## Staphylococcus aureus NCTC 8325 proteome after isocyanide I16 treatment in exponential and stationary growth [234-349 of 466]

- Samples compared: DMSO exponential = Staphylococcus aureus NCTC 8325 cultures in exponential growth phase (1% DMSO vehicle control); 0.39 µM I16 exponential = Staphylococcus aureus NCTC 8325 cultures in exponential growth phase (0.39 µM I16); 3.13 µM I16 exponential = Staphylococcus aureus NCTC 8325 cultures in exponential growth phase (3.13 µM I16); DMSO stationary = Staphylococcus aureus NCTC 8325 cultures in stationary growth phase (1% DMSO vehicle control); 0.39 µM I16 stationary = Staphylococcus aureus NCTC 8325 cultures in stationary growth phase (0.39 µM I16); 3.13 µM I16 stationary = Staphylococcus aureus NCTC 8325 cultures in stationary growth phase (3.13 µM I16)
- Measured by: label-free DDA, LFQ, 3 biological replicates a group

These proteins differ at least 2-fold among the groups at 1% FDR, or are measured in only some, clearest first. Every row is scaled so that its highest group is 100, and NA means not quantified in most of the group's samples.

- rplX Large ribosomal subunit protein uL24 [DMSO exponential = 100, 0.39 µM I16 exponential = 90, 3.13 µM I16 exponential = 75, DMSO stationary = 75, 0.39 µM I16 stationary = 62, 3.13 µM I16 stationary = 45]
- SAOUHSC_01968 HIT domain-containing protein [DMSO exponential = 49, 0.39 µM I16 exponential = 53, 3.13 µM I16 exponential = 64, DMSO stationary = 73, 0.39 µM I16 stationary = 83, 3.13 µM I16 stationary = 100]
- purM Phosphoribosylformylglycinamidine cyclo-ligase [DMSO exponential = 95, 0.39 µM I16 exponential = 65, 3.13 µM I16 exponential = 40, DMSO stationary = 84, 0.39 µM I16 stationary = 100, 3.13 µM I16 stationary = 54]
- ldh2 L-lactate dehydrogenase 2 [DMSO exponential = 74, 0.39 µM I16 exponential = 100, 3.13 µM I16 exponential = 47, DMSO stationary = 70, 0.39 µM I16 stationary = 87, 3.13 µM I16 stationary = 53]
- thiI Probable tRNA sulfurtransferase [DMSO exponential = 96, 0.39 µM I16 exponential = 100, 3.13 µM I16 exponential = 96, DMSO stationary = 59, 0.39 µM I16 stationary = 52, 3.13 µM I16 stationary = 48]
- SAOUHSC_01459 DUF4889 domain-containing protein [DMSO exponential = 100, 0.39 µM I16 exponential = 79, 3.13 µM I16 exponential = 22, DMSO stationary = 31, 0.39 µM I16 stationary = 34, 3.13 µM I16 stationary = 39]
- deoD Purine nucleoside phosphorylase DeoD-type [DMSO exponential = 67, 0.39 µM I16 exponential = 81, 3.13 µM I16 exponential = 100, DMSO stationary = 46, 0.39 µM I16 stationary = 65, 3.13 µM I16 stationary = 94]
- SAOUHSC_01709 Acetyl-CoA carboxylase, biotin carboxylase, putative [DMSO exponential = 72, 0.39 µM I16 exponential = 32, 3.13 µM I16 exponential = NA, DMSO stationary = 100, 0.39 µM I16 stationary = 70, 3.13 µM I16 stationary = 40]
- rpmC Large ribosomal subunit protein uL29 [DMSO exponential = 97, 0.39 µM I16 exponential = 89, 3.13 µM I16 exponential = 93, DMSO stationary = 100, 0.39 µM I16 stationary = 75, 3.13 µM I16 stationary = 45]
- SAOUHSC_00024 Lactamase_B domain-containing protein [DMSO exponential = 100, 0.39 µM I16 exponential = 70, 3.13 µM I16 exponential = 67, DMSO stationary = 35, 0.39 µM I16 stationary = 39, 3.13 µM I16 stationary = 36]
- SAOUHSC_02831 HAD family hydrolase [DMSO exponential = 82, 0.39 µM I16 exponential = 81, 3.13 µM I16 exponential = 100, DMSO stationary = 47, 0.39 µM I16 stationary = 47, 3.13 µM I16 stationary = 53]
- SAOUHSC_00893 FMN oxidoreductase, putative [DMSO exponential = 46, 0.39 µM I16 exponential = 60, 3.13 µM I16 exponential = 100, DMSO stationary = 55, 0.39 µM I16 stationary = 62, 3.13 µM I16 stationary = 95]
- SAOUHSC_02575 DUF4870 domain-containing protein [DMSO exponential = 65, 0.39 µM I16 exponential = 49, 3.13 µM I16 exponential = 33, DMSO stationary = 100, 0.39 µM I16 stationary = 84, 3.13 µM I16 stationary = 46]
- SAOUHSC_00371 YflT domain-containing protein [DMSO exponential = 49, 0.39 µM I16 exponential = 48, 3.13 µM I16 exponential = 52, DMSO stationary = 82, 0.39 µM I16 stationary = 85, 3.13 µM I16 stationary = 100]
- pdxT Pyridoxal 5'-phosphate synthase subunit PdxT [DMSO exponential = 85, 0.39 µM I16 exponential = 100, 3.13 µM I16 exponential = 81, DMSO stationary = 70, 0.39 µM I16 stationary = 71, 3.13 µM I16 stationary = 42]
- cntA Metal-staphylopine-binding protein CntA [DMSO exponential = 54, 0.39 µM I16 exponential = 100, 3.13 µM I16 exponential = 78, DMSO stationary = 56, 0.39 µM I16 stationary = 72, 3.13 µM I16 stationary = 44]
- SAOUHSC_00294 Na+/proline symporter [DMSO exponential = 34, 0.39 µM I16 exponential = 40, 3.13 µM I16 exponential = 37, DMSO stationary = 53, 0.39 µM I16 stationary = 91, 3.13 µM I16 stationary = 100]
- SAOUHSC_02099 Sensor protein VraS [DMSO exponential = 32, 0.39 µM I16 exponential = 35, 3.13 µM I16 exponential = 92, DMSO stationary = 34, 0.39 µM I16 stationary = 43, 3.13 µM I16 stationary = 100]
- SAOUHSC_00742 Ribonucleoside-diphosphate reductase [DMSO exponential = 100, 0.39 µM I16 exponential = 82, 3.13 µM I16 exponential = 65, DMSO stationary = 95, 0.39 µM I16 stationary = 79, 3.13 µM I16 stationary = 50]
- SAOUHSC_00963 Lipoate--protein ligase [DMSO exponential = 49, 0.39 µM I16 exponential = 61, 3.13 µM I16 exponential = 93, DMSO stationary = 52, 0.39 µM I16 stationary = 61, 3.13 µM I16 stationary = 100]
- SAOUHSC_02759 DUF1307 domain-containing protein [DMSO exponential = 58, 0.39 µM I16 exponential = 51, 3.13 µM I16 exponential = 50, DMSO stationary = 100, 0.39 µM I16 stationary = 74, 3.13 µM I16 stationary = 43]
- SAOUHSC_01430 Phosphotransferase system enzyme IIA, putative [DMSO exponential = 45, 0.39 µM I16 exponential = 52, 3.13 µM I16 exponential = 100, DMSO stationary = 61, 0.39 µM I16 stationary = 64, 3.13 µM I16 stationary = 97]
- rplK Large ribosomal subunit protein uL11 [DMSO exponential = 100, 0.39 µM I16 exponential = 91, 3.13 µM I16 exponential = 72, DMSO stationary = 53, 0.39 µM I16 stationary = 57, 3.13 µM I16 stationary = 45]
- SAOUHSC_01855 UPF0478 protein SAOUHSC_01855 [DMSO exponential = 57, 0.39 µM I16 exponential = 60, 3.13 µM I16 exponential = 45, DMSO stationary = 100, 0.39 µM I16 stationary = 78, 3.13 µM I16 stationary = 58]
- SAOUHSC_02402 Mannitol-specific phosphotransferase enzyme IIA component [DMSO exponential = 100, 0.39 µM I16 exponential = 84, 3.13 µM I16 exponential = 75, DMSO stationary = 45, 0.39 µM I16 stationary = 47, 3.13 µM I16 stationary = 43]
- thrS Threonine--tRNA ligase [DMSO exponential = 55, 0.39 µM I16 exponential = 59, 3.13 µM I16 exponential = 54, DMSO stationary = 88, 0.39 µM I16 stationary = 100, 3.13 µM I16 stationary = 45]
- nagB Glucosamine-6-phosphate deaminase [DMSO exponential = 46, 0.39 µM I16 exponential = 59, 3.13 µM I16 exponential = 74, DMSO stationary = 51, 0.39 µM I16 stationary = 57, 3.13 µM I16 stationary = 100]
- SAOUHSC_01606 Peptidase T, putative [DMSO exponential = 52, 0.39 µM I16 exponential = 45, 3.13 µM I16 exponential = 54, DMSO stationary = 70, 0.39 µM I16 stationary = 77, 3.13 µM I16 stationary = 100]
- qoxB Probable quinol oxidase subunit 1 [DMSO exponential = 50, 0.39 µM I16 exponential = 53, 3.13 µM I16 exponential = 43, DMSO stationary = 100, 0.39 µM I16 stationary = 86, 3.13 µM I16 stationary = 59]
- SAOUHSC_00995 Putative acetyltransferase SAOUHSC_00995 [DMSO exponential = 100, 0.39 µM I16 exponential = 63, 3.13 µM I16 exponential = 32, DMSO stationary = 41, 0.39 µM I16 stationary = 41, 3.13 µM I16 stationary = 40]
- spoVG Putative septation protein SpoVG [DMSO exponential = 74, 0.39 µM I16 exponential = 56, 3.13 µM I16 exponential = 47, DMSO stationary = 100, 0.39 µM I16 stationary = 84, 3.13 µM I16 stationary = 47]
- rpsT Small ribosomal subunit protein bS20 [DMSO exponential = 100, 0.39 µM I16 exponential = 87, 3.13 µM I16 exponential = 66, DMSO stationary = 59, 0.39 µM I16 stationary = 61, 3.13 µM I16 stationary = 46]
- qoxA Probable quinol oxidase subunit 2 [DMSO exponential = 53, 0.39 µM I16 exponential = 59, 3.13 µM I16 exponential = 47, DMSO stationary = 100, 0.39 µM I16 stationary = 94, 3.13 µM I16 stationary = 89]
- rpsF Small ribosomal subunit protein bS6 [DMSO exponential = 100, 0.39 µM I16 exponential = 81, 3.13 µM I16 exponential = 69, DMSO stationary = 53, 0.39 µM I16 stationary = 59, 3.13 µM I16 stationary = 49]
- SAOUHSC_00633 Na_H_Exchanger domain-containing protein [DMSO exponential = 32, 0.39 µM I16 exponential = 48, 3.13 µM I16 exponential = 63, DMSO stationary = 100, 0.39 µM I16 stationary = 95, 3.13 µM I16 stationary = 97]
- SAOUHSC_02737 Epimerase/dehydratase, putative [DMSO exponential = 100, 0.39 µM I16 exponential = 77, 3.13 µM I16 exponential = 98, DMSO stationary = 53, 0.39 µM I16 stationary = 48, 3.13 µM I16 stationary = 52]
- SAOUHSC_02820 ABC transporter domain-containing protein [DMSO exponential = 35, 0.39 µM I16 exponential = 59, 3.13 µM I16 exponential = 40, DMSO stationary = 57, 0.39 µM I16 stationary = 100, 3.13 µM I16 stationary = 46]
- spx Global transcriptional regulator Spx [DMSO exponential = 92, 0.39 µM I16 exponential = 95, 3.13 µM I16 exponential = 100, DMSO stationary = 59, 0.39 µM I16 stationary = 49, 3.13 µM I16 stationary = 53]
- SAOUHSC_00144 Putative long chain fatty acid-CoA ligase VraA [DMSO exponential = 34, 0.39 µM I16 exponential = 37, 3.13 µM I16 exponential = 40, DMSO stationary = 100, 0.39 µM I16 stationary = 81, 3.13 µM I16 stationary = 72]
- SAOUHSC_00433 YibE/F family protein [DMSO exponential = NA, 0.39 µM I16 exponential = 30, 3.13 µM I16 exponential = 27, DMSO stationary = 100, 0.39 µM I16 stationary = NA, 3.13 µM I16 stationary = 31]
- essD Type VII secretion system protein EssD [DMSO exponential = 26, 0.39 µM I16 exponential = 50, 3.13 µM I16 exponential = NA, DMSO stationary = 100, 0.39 µM I16 stationary = 92, 3.13 µM I16 stationary = 57]
- SAOUHSC_01103 Succinate dehydrogenase cytochrome b-558 subunit, putative [DMSO exponential = 49, 0.39 µM I16 exponential = 34, 3.13 µM I16 exponential = 43, DMSO stationary = 100, 0.39 µM I16 stationary = 48, 3.13 µM I16 stationary = 42]
- SAOUHSC_00720 6-carboxy-5,6,7,8-tetrahydropterin synthase [DMSO exponential = 100, 0.39 µM I16 exponential = 88, 3.13 µM I16 exponential = 69, DMSO stationary = 50, 0.39 µM I16 stationary = 57, 3.13 µM I16 stationary = 40]
- rpmB Large ribosomal subunit protein bL28 [DMSO exponential = 100, 0.39 µM I16 exponential = 80, 3.13 µM I16 exponential = 60, DMSO stationary = 50, 0.39 µM I16 stationary = 56, 3.13 µM I16 stationary = 44]
- SAOUHSC_01054 UPF0637 protein SAOUHSC_01054 [DMSO exponential = 49, 0.39 µM I16 exponential = 62, 3.13 µM I16 exponential = 87, DMSO stationary = 67, 0.39 µM I16 stationary = 71, 3.13 µM I16 stationary = 100]
- clpP ATP-dependent Clp protease proteolytic subunit [DMSO exponential = 76, 0.39 µM I16 exponential = 90, 3.13 µM I16 exponential = 100, DMSO stationary = 48, 0.39 µM I16 stationary = 57, 3.13 µM I16 stationary = 88]
- SAOUHSC_01649 Rhomboid family protein [DMSO exponential = 55, 0.39 µM I16 exponential = 48, 3.13 µM I16 exponential = 41, DMSO stationary = 100, 0.39 µM I16 stationary = 90, 3.13 µM I16 stationary = 59]
- SAOUHSC_00792 Epimerase family protein SAOUHSC_00792 [DMSO exponential = 44, 0.39 µM I16 exponential = 52, 3.13 µM I16 exponential = 50, DMSO stationary = 70, 0.39 µM I16 stationary = 88, 3.13 µM I16 stationary = 100]
- rsfS Ribosomal silencing factor RsfS [DMSO exponential = 100, 0.39 µM I16 exponential = 84, 3.13 µM I16 exponential = 86, DMSO stationary = 50, 0.39 µM I16 stationary = 51, 3.13 µM I16 stationary = 47]
- sodA Superoxide dismutase [Mn] 1 [DMSO exponential = 47, 0.39 µM I16 exponential = 65, 3.13 µM I16 exponential = 93, DMSO stationary = 61, 0.39 µM I16 stationary = 76, 3.13 µM I16 stationary = 100]
- purK N5-carboxyaminoimidazole ribonucleotide synthase [DMSO exponential = 67, 0.39 µM I16 exponential = 62, 3.13 µM I16 exponential = 47, DMSO stationary = 88, 0.39 µM I16 stationary = 100, 3.13 µM I16 stationary = 41]
- SAOUHSC_01712 AHS1 domain-containing protein [DMSO exponential = 41, 0.39 µM I16 exponential = NA, 3.13 µM I16 exponential = 17, DMSO stationary = 100, 0.39 µM I16 stationary = 61, 3.13 µM I16 stationary = 46]
- isaA Probable transglycosylase IsaA [DMSO exponential = 100, 0.39 µM I16 exponential = 99, 3.13 µM I16 exponential = 75, DMSO stationary = 44, 0.39 µM I16 stationary = 54, 3.13 µM I16 stationary = 57]
- SAOUHSC_00237 Methyltransf_25 domain-containing protein [DMSO exponential = 35, 0.39 µM I16 exponential = 47, 3.13 µM I16 exponential = 46, DMSO stationary = 40, 0.39 µM I16 stationary = 42, 3.13 µM I16 stationary = 100]
- lacG 6-phospho-beta-galactosidase [DMSO exponential = 87, 0.39 µM I16 exponential = 100, 3.13 µM I16 exponential = 61, DMSO stationary = 56, 0.39 µM I16 stationary = 54, 3.13 µM I16 stationary = 36]
- SAOUHSC_02866 SSD domain-containing protein [DMSO exponential = 46, 0.39 µM I16 exponential = 44, 3.13 µM I16 exponential = 100, DMSO stationary = 25, 0.39 µM I16 stationary = 32, 3.13 µM I16 stationary = 62]
- SAOUHSC_02683 Assimilatory nitrite reductase [DMSO exponential = 67, 0.39 µM I16 exponential = 100, 3.13 µM I16 exponential = 88, DMSO stationary = 37, 0.39 µM I16 stationary = 41, 3.13 µM I16 stationary = 63]
- SAOUHSC_02355 UPF0340 protein SAOUHSC_02355 [DMSO exponential = 39, 0.39 µM I16 exponential = 39, 3.13 µM I16 exponential = 44, DMSO stationary = 100, 0.39 µM I16 stationary = 88, 3.13 µM I16 stationary = 65]
- SAOUHSC_02811 RelA_SpoT domain-containing protein [DMSO exponential = 47, 0.39 µM I16 exponential = 47, 3.13 µM I16 exponential = 87, DMSO stationary = 40, 0.39 µM I16 stationary = 46, 3.13 µM I16 stationary = 100]
- SAOUHSC_00555 Hydrolase, haloacid dehalogenase-like [DMSO exponential = 66, 0.39 µM I16 exponential = 73, 3.13 µM I16 exponential = 43, DMSO stationary = 99, 0.39 µM I16 stationary = 100, 3.13 µM I16 stationary = 62]
- SAOUHSC_01318 Uncharacterized protein [DMSO exponential = 38, 0.39 µM I16 exponential = 58, 3.13 µM I16 exponential = 68, DMSO stationary = 86, 0.39 µM I16 stationary = 100, 3.13 µM I16 stationary = 73]
- rplC Large ribosomal subunit protein uL3 [DMSO exponential = 100, 0.39 µM I16 exponential = 87, 3.13 µM I16 exponential = 58, DMSO stationary = 45, 0.39 µM I16 stationary = 54, 3.13 µM I16 stationary = 47]
- SAOUHSC_02241 Uncharacterized leukocidin-like protein 1 [DMSO exponential = 46, 0.39 µM I16 exponential = 51, 3.13 µM I16 exponential = 80, DMSO stationary = 100, 0.39 µM I16 stationary = 91, 3.13 µM I16 stationary = 100]
- purN Phosphoribosylglycinamide formyltransferase [DMSO exponential = 71, 0.39 µM I16 exponential = 36, 3.13 µM I16 exponential = 27, DMSO stationary = 100, 0.39 µM I16 stationary = 71, 3.13 µM I16 stationary = 33]
- SAOUHSC_01863 PepSY domain-containing protein [DMSO exponential = 23, 0.39 µM I16 exponential = 67, 3.13 µM I16 exponential = 65, DMSO stationary = 100, 0.39 µM I16 stationary = 83, 3.13 µM I16 stationary = 59]
- fabH Beta-ketoacyl-[acyl-carrier-protein] synthase III [DMSO exponential = 100, 0.39 µM I16 exponential = 90, 3.13 µM I16 exponential = 87, DMSO stationary = 62, 0.39 µM I16 stationary = 66, 3.13 µM I16 stationary = 50]
- SAOUHSC_02680 Nitrate reductase, beta subunit [DMSO exponential = 67, 0.39 µM I16 exponential = 89, 3.13 µM I16 exponential = 87, DMSO stationary = 37, 0.39 µM I16 stationary = 45, 3.13 µM I16 stationary = 100]
- SAOUHSC_02387 NAD(P)-bd_dom domain-containing protein [DMSO exponential = 86, 0.39 µM I16 exponential = 66, 3.13 µM I16 exponential = 34, DMSO stationary = 97, 0.39 µM I16 stationary = 100, 3.13 µM I16 stationary = 62]
- SAOUHSC_01123 XRE family transcriptional regulator [DMSO exponential = 43, 0.39 µM I16 exponential = 53, 3.13 µM I16 exponential = 23, DMSO stationary = 70, 0.39 µM I16 stationary = 100, 3.13 µM I16 stationary = 84]
- SAOUHSC_02654 Ferredoxin--NADP reductase [DMSO exponential = 50, 0.39 µM I16 exponential = 71, 3.13 µM I16 exponential = 92, DMSO stationary = 52, 0.39 µM I16 stationary = 65, 3.13 µM I16 stationary = 100]
- SAOUHSC_00659 Uncharacterized protein [DMSO exponential = 33, 0.39 µM I16 exponential = 20, 3.13 µM I16 exponential = 100, DMSO stationary = 48, 0.39 µM I16 stationary = 36, 3.13 µM I16 stationary = 37]
- SAOUHSC_01324 Uncharacterized protein [DMSO exponential = NA, 0.39 µM I16 exponential = 45, 3.13 µM I16 exponential = 24, DMSO stationary = 56, 0.39 µM I16 stationary = 100, 3.13 µM I16 stationary = 78]
- SAOUHSC_02608 HTH lysR-type domain-containing protein [DMSO exponential = 26, 0.39 µM I16 exponential = NA, 3.13 µM I16 exponential = 31, DMSO stationary = 100, 0.39 µM I16 stationary = 86, 3.13 µM I16 stationary = 63]
- SAOUHSC_01425 N-acetyltransferase domain-containing protein [DMSO exponential = 100, 0.39 µM I16 exponential = 82, 3.13 µM I16 exponential = 90, DMSO stationary = 51, 0.39 µM I16 stationary = 49, 3.13 µM I16 stationary = 46]
- SAOUHSC_01833 D-3-phosphoglycerate dehydrogenase [DMSO exponential = 58, 0.39 µM I16 exponential = 28, 3.13 µM I16 exponential = 59, DMSO stationary = 69, 0.39 µM I16 stationary = 76, 3.13 µM I16 stationary = 100]
- SAOUHSC_02962 S-formylglutathione hydrolase [DMSO exponential = 46, 0.39 µM I16 exponential = 51, 3.13 µM I16 exponential = 73, DMSO stationary = 68, 0.39 µM I16 stationary = 79, 3.13 µM I16 stationary = 100]
- SAOUHSC_01717 U32 family peptidase [DMSO exponential = 100, 0.39 µM I16 exponential = 91, 3.13 µM I16 exponential = 65, DMSO stationary = 42, 0.39 µM I16 stationary = 47, 3.13 µM I16 stationary = 48]
- SAOUHSC_02619 ABC transporter domain-containing protein [DMSO exponential = 72, 0.39 µM I16 exponential = 66, 3.13 µM I16 exponential = 40, DMSO stationary = 100, 0.39 µM I16 stationary = 100, 3.13 µM I16 stationary = 49]
- sbi Immunoglobulin-binding protein Sbi [DMSO exponential = 58, 0.39 µM I16 exponential = 89, 3.13 µM I16 exponential = 24, DMSO stationary = 69, 0.39 µM I16 stationary = 100, 3.13 µM I16 stationary = 69]
- rnmV Ribonuclease M5 [DMSO exponential = 100, 0.39 µM I16 exponential = 75, 3.13 µM I16 exponential = 66, DMSO stationary = 32, 0.39 µM I16 stationary = 46, 3.13 µM I16 stationary = 40]
- ldh1 L-lactate dehydrogenase 1 [DMSO exponential = 100, 0.39 µM I16 exponential = 65, 3.13 µM I16 exponential = 93, DMSO stationary = 53, 0.39 µM I16 stationary = 41, 3.13 µM I16 stationary = 40]
- SAOUHSC_02681 Nitrate reductase (quinone) [DMSO exponential = 69, 0.39 µM I16 exponential = 100, 3.13 µM I16 exponential = 86, DMSO stationary = 41, 0.39 µM I16 stationary = 45, 3.13 µM I16 stationary = 80]
- SAOUHSC_02320 Uncharacterized protein [DMSO exponential = 84, 0.39 µM I16 exponential = 100, 3.13 µM I16 exponential = 67, DMSO stationary = 28, 0.39 µM I16 stationary = 45, 3.13 µM I16 stationary = 74]
- SAOUHSC_02653 GCN5-related N-acetyltransferase [DMSO exponential = 34, 0.39 µM I16 exponential = 65, 3.13 µM I16 exponential = 100, DMSO stationary = 33, 0.39 µM I16 stationary = 35, 3.13 µM I16 stationary = 40]
- saeS Histidine protein kinase SaeS [DMSO exponential = 58, 0.39 µM I16 exponential = 50, 3.13 µM I16 exponential = 49, DMSO stationary = 100, 0.39 µM I16 stationary = 86, 3.13 µM I16 stationary = 80]
- purF Amidophosphoribosyltransferase [DMSO exponential = 91, 0.39 µM I16 exponential = 63, 3.13 µM I16 exponential = 41, DMSO stationary = 100, 0.39 µM I16 stationary = 94, 3.13 µM I16 stationary = 46]
- SAOUHSC_01998 Hydroxyacid dehydrogenase [DMSO exponential = 47, 0.39 µM I16 exponential = 54, 3.13 µM I16 exponential = 75, DMSO stationary = 57, 0.39 µM I16 stationary = 77, 3.13 µM I16 stationary = 100]
- murI Glutamate racemase [DMSO exponential = 47, 0.39 µM I16 exponential = 50, 3.13 µM I16 exponential = 64, DMSO stationary = 68, 0.39 µM I16 stationary = 62, 3.13 µM I16 stationary = 100]
- SAOUHSC_00114 Capsular polysaccharide biosynthesis protein, putative [DMSO exponential = 26, 0.39 µM I16 exponential = 27, 3.13 µM I16 exponential = 27, DMSO stationary = 100, 0.39 µM I16 stationary = 73, 3.13 µM I16 stationary = 31]
- SAOUHSC_00357 HTH cro/C1-type domain-containing protein [DMSO exponential = 60, 0.39 µM I16 exponential = 66, 3.13 µM I16 exponential = 100, DMSO stationary = 47, 0.39 µM I16 stationary = 63, 3.13 µM I16 stationary = 92]
- cshA DEAD-box ATP-dependent RNA helicase CshA [DMSO exponential = 100, 0.39 µM I16 exponential = 74, 3.13 µM I16 exponential = 73, DMSO stationary = 62, 0.39 µM I16 stationary = 47, 3.13 µM I16 stationary = 40]
- SAOUHSC_02886 N-acetyltransferase domain-containing protein [DMSO exponential = 71, 0.39 µM I16 exponential = 100, 3.13 µM I16 exponential = 44, DMSO stationary = 45, 0.39 µM I16 stationary = 33, 3.13 µM I16 stationary = 29]
- SAOUHSC_01622 Alkaline shock protein 23 [DMSO exponential = 46, 0.39 µM I16 exponential = 48, 3.13 µM I16 exponential = 74, DMSO stationary = 63, 0.39 µM I16 stationary = 73, 3.13 µM I16 stationary = 100]
- SAOUHSC_02451 PTS system lactose-specific EIIA component [DMSO exponential = 100, 0.39 µM I16 exponential = 96, 3.13 µM I16 exponential = 46, DMSO stationary = 50, 0.39 µM I16 stationary = 46, 3.13 µM I16 stationary = 25]
- SAOUHSC_00850 NifU_N domain-containing protein [DMSO exponential = 100, 0.39 µM I16 exponential = 84, 3.13 µM I16 exponential = 68, DMSO stationary = 49, 0.39 µM I16 stationary = 55, 3.13 µM I16 stationary = 58]
- SAOUHSC_01120 Uncharacterized protein [DMSO exponential = 41, 0.39 µM I16 exponential = 44, 3.13 µM I16 exponential = 52, DMSO stationary = 51, 0.39 µM I16 stationary = 58, 3.13 µM I16 stationary = 100]
- SAOUHSC_01819 Putative universal stress protein SAOUHSC_01819 [DMSO exponential = 49, 0.39 µM I16 exponential = 49, 3.13 µM I16 exponential = 41, DMSO stationary = 85, 0.39 µM I16 stationary = 90, 3.13 µM I16 stationary = 100]
- SAOUHSC_00699 Deoxyribodipyrimidine photolyase, putative [DMSO exponential = 65, 0.39 µM I16 exponential = 59, 3.13 µM I16 exponential = 43, DMSO stationary = 100, 0.39 µM I16 stationary = 91, 3.13 µM I16 stationary = 60]
- rpmA Large ribosomal subunit protein bL27 [DMSO exponential = 100, 0.39 µM I16 exponential = 86, 3.13 µM I16 exponential = 71, DMSO stationary = 60, 0.39 µM I16 stationary = 56, 3.13 µM I16 stationary = 48]
- SAOUHSC_00873 NifU domain-containing protein [DMSO exponential = 82, 0.39 µM I16 exponential = 75, 3.13 µM I16 exponential = 100, DMSO stationary = 57, 0.39 µM I16 stationary = 52, 3.13 µM I16 stationary = 49]
- queH Epoxyqueuosine reductase QueH [DMSO exponential = 98, 0.39 µM I16 exponential = 100, 3.13 µM I16 exponential = 70, DMSO stationary = 65, 0.39 µM I16 stationary = 69, 3.13 µM I16 stationary = 44]
- SAOUHSC_01284 Aminotransferase class I/II-fold pyridoxal phosphate-dependent enzyme [DMSO exponential = 100, 0.39 µM I16 exponential = 90, 3.13 µM I16 exponential = 86, DMSO stationary = 47, 0.39 µM I16 stationary = 61, 3.13 µM I16 stationary = 66]
- SAOUHSC_01119 Uncharacterized protein [DMSO exponential = 38, 0.39 µM I16 exponential = 50, 3.13 µM I16 exponential = 52, DMSO stationary = 41, 0.39 µM I16 stationary = 67, 3.13 µM I16 stationary = 100]
- purA Adenylosuccinate synthetase [DMSO exponential = 100, 0.39 µM I16 exponential = 64, 3.13 µM I16 exponential = 56, DMSO stationary = 72, 0.39 µM I16 stationary = 72, 3.13 µM I16 stationary = 49]
- SAOUHSC_02450 PTS system lactose-specific EIICB component [DMSO exponential = 62, 0.39 µM I16 exponential = 100, 3.13 µM I16 exponential = 41, DMSO stationary = 30, 0.39 µM I16 stationary = 44, 3.13 µM I16 stationary = NA]
- SAOUHSC_01830 GP-PDE domain-containing protein [DMSO exponential = 31, 0.39 µM I16 exponential = 57, 3.13 µM I16 exponential = 57, DMSO stationary = 99, 0.39 µM I16 stationary = 84, 3.13 µM I16 stationary = 100]
- SAOUHSC_01673 PhoH domain-containing protein [DMSO exponential = 54, 0.39 µM I16 exponential = 49, 3.13 µM I16 exponential = 57, DMSO stationary = 91, 0.39 µM I16 stationary = 100, 3.13 µM I16 stationary = 82]
- SAOUHSC_00730 DNA helicase [DMSO exponential = 100, 0.39 µM I16 exponential = 63, 3.13 µM I16 exponential = 55, DMSO stationary = 58, 0.39 µM I16 stationary = 66, 3.13 µM I16 stationary = 36]
- SAOUHSC_02906 Uncharacterized protein [DMSO exponential = 38, 0.39 µM I16 exponential = 44, 3.13 µM I16 exponential = 27, DMSO stationary = 100, 0.39 µM I16 stationary = 83, 3.13 µM I16 stationary = 26]
- rnhB Ribonuclease HII [DMSO exponential = 100, 0.39 µM I16 exponential = 86, 3.13 µM I16 exponential = 88, DMSO stationary = 42, 0.39 µM I16 stationary = 52, 3.13 µM I16 stationary = 41]
- SAOUHSC_01840 Peptidoglycan glycosyltransferase [DMSO exponential = 38, 0.39 µM I16 exponential = 44, 3.13 µM I16 exponential = 40, DMSO stationary = 48, 0.39 µM I16 stationary = 48, 3.13 µM I16 stationary = 100]
- SAOUHSC_01831 Uncharacterized protein [DMSO exponential = 31, 0.39 µM I16 exponential = 60, 3.13 µM I16 exponential = 80, DMSO stationary = 82, 0.39 µM I16 stationary = 69, 3.13 µM I16 stationary = 100]
- rplW Large ribosomal subunit protein uL23 [DMSO exponential = 100, 0.39 µM I16 exponential = 91, 3.13 µM I16 exponential = 73, DMSO stationary = 56, 0.39 µM I16 stationary = 54, 3.13 µM I16 stationary = 46]
- SAOUHSC_02684 Assimilatory nitrite reductase [DMSO exponential = 76, 0.39 µM I16 exponential = 100, 3.13 µM I16 exponential = 90, DMSO stationary = 41, 0.39 µM I16 stationary = 46, 3.13 µM I16 stationary = 84]
- SAOUHSC_00317 Glycerol-3-phosphate transporter [DMSO exponential = 47, 0.39 µM I16 exponential = 54, 3.13 µM I16 exponential = 30, DMSO stationary = 72, 0.39 µM I16 stationary = 100, 3.13 µM I16 stationary = 34]
- SAOUHSC_02404 DUF1542 domain-containing protein [DMSO exponential = 48, 0.39 µM I16 exponential = 65, 3.13 µM I16 exponential = 100, DMSO stationary = 45, 0.39 µM I16 stationary = 27, 3.13 µM I16 stationary = 58]